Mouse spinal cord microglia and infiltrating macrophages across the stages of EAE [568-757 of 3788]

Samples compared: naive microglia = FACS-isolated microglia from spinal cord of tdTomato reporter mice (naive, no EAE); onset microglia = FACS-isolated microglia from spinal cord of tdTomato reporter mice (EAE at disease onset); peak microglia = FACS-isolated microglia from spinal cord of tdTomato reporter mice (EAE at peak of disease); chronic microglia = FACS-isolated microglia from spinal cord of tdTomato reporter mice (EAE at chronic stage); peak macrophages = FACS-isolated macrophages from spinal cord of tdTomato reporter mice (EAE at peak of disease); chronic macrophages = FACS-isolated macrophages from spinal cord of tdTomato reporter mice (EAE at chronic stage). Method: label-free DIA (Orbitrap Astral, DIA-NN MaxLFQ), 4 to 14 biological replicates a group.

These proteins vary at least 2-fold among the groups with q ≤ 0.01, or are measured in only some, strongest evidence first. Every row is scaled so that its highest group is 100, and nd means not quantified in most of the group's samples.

gene name	naive microglia	onset microglia	peak microglia	chronic microglia	peak macrophages	chronic macrophages
Gpr34	100	84	20	41	nd	nd
Gpd1l	91	100	66	81	26	48
Sh2d3c	26	27	39	30	70	100
Basp1	76	60	59	100	50	23
Syk	46	48	27	33	75	100
Slc2a6	14	22	100	67	75	76
Snx13	100	84	83	93	34	38
Trp53i11	54	45	17	22	24	100
Trpv2	36	35	39	41	87	100
Bkgd	73	81	49	100	22	27
Degs1	31	29	48	35	100	96
Itgb7	nd	nd	15	nd	46	100
Ugdh	25	28	42	21	100	72
Serpinc1	100	74	10	10	8	89
Cd34	75	87	100	91	17	nd
Epb41l2	100	87	52	65	28	36
Top2a	18	15	100	11	35	60
Mertk	100	94	64	83	24	32
Tlr12	52	57	100	93	23	nd
Gsr	33	34	25	25	80	100
Pcna	30	31	80	33	100	88
Adss1	44	50	20	39	91	100
Matk	86	100	21	38	53	92
Nherf1	21	20	44	31	100	57
Pitpnm1	38	35	57	63	76	100
Ptpn7	nd	nd	24	15	96	100
Rel	34	33	40	35	68	100
Ckap4	61	59	47	30	87	100
Uhrf1	16	16	100	15	35	43
Tln1	40	42	41	27	62	100
Mki67	25	23	63	20	100	98
Lrrfip1	18	17	46	30	100	47
Sema4a	nd	nd	34	17	100	62
Slc46a1	100	94	78	98	15	nd
Rhob	100	85	41	76	28	35
Lipe	37	37	33	33	64	100
Gtdc1	89	100	48	65	21	29
Abat	90	87	100	85	13	15
Zfhx3	100	94	47	52	21	nd
Plxnd1	nd	nd	32	16	100	74
Pfn2	88	79	78	100	40	27
Gimap4	13	15	22	18	53	100
Rps6ka1	93	100	71	63	27	42
Tbxas1	100	94	64	74	29	37
Nap1l1	43	32	89	44	94	100
Cntn1	100	97	96	78	24	23
Ap3s2	44	52	88	100	27	42
Gpd1	100	97	70	73	21	22
Larp1	29	26	66	35	100	78
Letmd1	96	100	86	94	29	36
Rps6ka5	73	100	25	40	19	33
Bdh1	100	94	84	86	17	16
Frmd4a	95	100	66	66	29	31
Slc12a9	94	98	100	74	31	37
Vnn1	100	84	55	8	13	75
Tp53bp1	87	100	34	46	24	39
Pstpip2	nd	nd	26	11	100	31
B3gnt8	nd	nd	28	15	100	77
Msr1	10	nd	31	14	100	20
Nedd9	nd	nd	16	14	91	100
Il6st	100	78	34	44	21	29
Rab34	100	96	46	82	24	nd
Epha2	100	72	96	76	21	31
Ctsz	31	27	50	100	29	22
Tes	35	24	41	30	100	78
Prune2	78	59	100	85	22	29
Deptor	46	40	25	43	71	100
Myh9	34	35	43	32	72	100
Hltf	78	100	58	61	27	37
Nav1	35	25	28	24	49	100
Plgrkt	24	32	63	100	33	29
Trip10	26	27	33	29	100	81
Cxcr4	nd	nd	25	21	100	99
Actn4	39	36	51	48	78	100
Rnf213	27	32	100	70	89	85
Elovl5	23	34	26	21	43	100
Pura	100	87	49	64	30	39
Prkcd	40	39	34	36	68	100
Mtdh	100	94	36	56	28	42
Spata13	89	82	68	100	42	34
Fmnl1	42	38	33	33	67	100
Hebp1	64	69	100	90	20	16
Gzma	nd	nd	24	11	100	50
Smad3	100	99	40	48	29	35
Lbr	70	81	36	24	62	100
Aif1	69	65	92	100	24	22
Lmnb2	92	100	26	34	23	31
Cmip	31	30	50	41	79	100
Naa25	32	32	87	56	100	83
Tspan7	85	78	83	100	15	nd
Coro7	33	33	49	46	69	100
Themis2	40	37	47	32	65	100
Smpd1	100	78	54	73	26	24
Chlsn	87	100	54	97	38	29
Tarbp1	27	23	49	29	100	63
Map3k1	35	28	49	38	100	92
Mapkapk3	11	14	31	24	100	38
Trex1	19	25	84	64	100	33
Tppp3	23	19	24	20	100	65
Dock10	55	53	40	30	56	100
Tnr	100	79	69	53	13	nd
Arhgap30	52	47	34	33	67	100
G6pdx	41	39	34	39	78	100
Itgav	100	85	63	63	30	36
Prpf40b	80	100	37	61	19	nd
Plxna1	nd	21	25	21	100	88
Anxa4	31	32	36	50	88	100
Ugt8	100	81	41	33	13	nd
Fyn	35	29	26	27	62	100
Ccnd1	100	77	41	37	20	30
Abhd6	96	100	86	82	24	29
Slc29a3	89	94	87	100	37	43
Ampd3	48	40	36	34	81	100
Cd80	nd	nd	15	16	100	nd
Rap1gap2	40	35	37	30	100	91
Marcks	54	47	90	100	52	20
Mcm5	18	18	100	18	68	90
Naalad2	100	91	50	93	20	nd
Saa3	53	49	8	14	5	100
Cpq	100	43	32	47	15	33
Plekho2	20	19	41	39	100	65
Rhbdf2	24	22	48	36	100	60
St3gal6	100	80	24	42	nd	nd
Pdgfa	85	100	13	22	nd	nd
Oasl1	11	8	78	37	100	37
Apobec3	25	27	97	57	75	100
Cast	24	27	33	25	100	59
Myo5a	35	30	57	75	84	100
Nutf2	53	53	51	100	43	19
Fcgr4	nd	14	100	33	64	20
Nfkbie	39	33	25	36	100	98
Cebpb	23	24	37	23	100	27
Ap1g2	37	36	53	46	68	100
As3mt	81	82	67	100	36	36
Lta4h	46	48	30	33	59	100
Mcub	33	25	57	35	100	84
Vcan	100	100	86	69	12	nd
Hspa4l	42	37	41	44	83	100
Fibp	41	35	46	40	89	100
Aldh16a1	42	44	58	52	85	100
Rnaset2a/Rnaset2b	100	73	69	94	29	28
Aldh3b1	29	26	46	32	100	67
Atp1b2	92	81	100	94	21	19
Dynll2	70	62	59	100	31	21
Ly6i	nd	nd	20	9	100	36
Pld1	100	93	81	81	37	36
Dpysl2	100	90	70	71	32	35
Them4	96	100	67	69	14	21
Kpna3	52	100	38	37	26	24
Sestd1	nd	nd	32	15	100	73
Ifi204	30	47	93	100	70	73
Numa1	86	100	36	47	28	36
Ykt6	100	89	59	59	34	43
Sqstm1	20	17	52	36	100	46
Sigirr	nd	nd	23	19	82	100
St6galnac4	77	69	100	84	32	29
Myl6	32	30	50	41	100	86
Helb	35	45	58	42	100	100
Apobec1	20	26	51	44	59	100
Stk10	45	45	28	28	48	100
Upp1	nd	nd	9	nd	100	27
Ripk1	36	35	74	55	95	100
Dpy19l4	51	50	68	100	24	31
Cmpk2	25	28	61	83	100	69
Tlr8	nd	nd	29	17	100	51
Macroh2a1	77	100	22	38	37	54
Bacc1	85	100	39	53	31	37
Trem2	91	100	44	94	15	nd
Mccc1	100	99	67	92	25	52
Hpgd	100	94	17	37	nd	nd
Frmd4b	100	92	51	93	29	38
Pld3	51	32	41	100	21	26
Hps1	70	76	72	100	32	41
Arpc1b	33	33	34	39	51	100
Thop1	81	100	54	77	34	40
Agap2	38	30	42	34	58	100
Ahr	nd	nd	13	nd	79	100
Bcl2l1	60	48	100	80	38	25
Atp8a2	100	81	30	45	nd	nd
Nxt2	100	85	59	70	30	27
Raf1	40	38	60	54	87	100
Dock11	54	49	39	45	81	100
Itm2c	93	100	81	78	27	30
Araf	34	39	50	49	75	100
Apoh	12	18	100	5	90	23
Slc35b2	85	85	83	100	40	37
Gclc	100	88	63	69	35	50
Mcm3	20	22	100	18	63	86
Galc	100	80	52	54	35	27
Lpcat3	100	99	58	87	40	36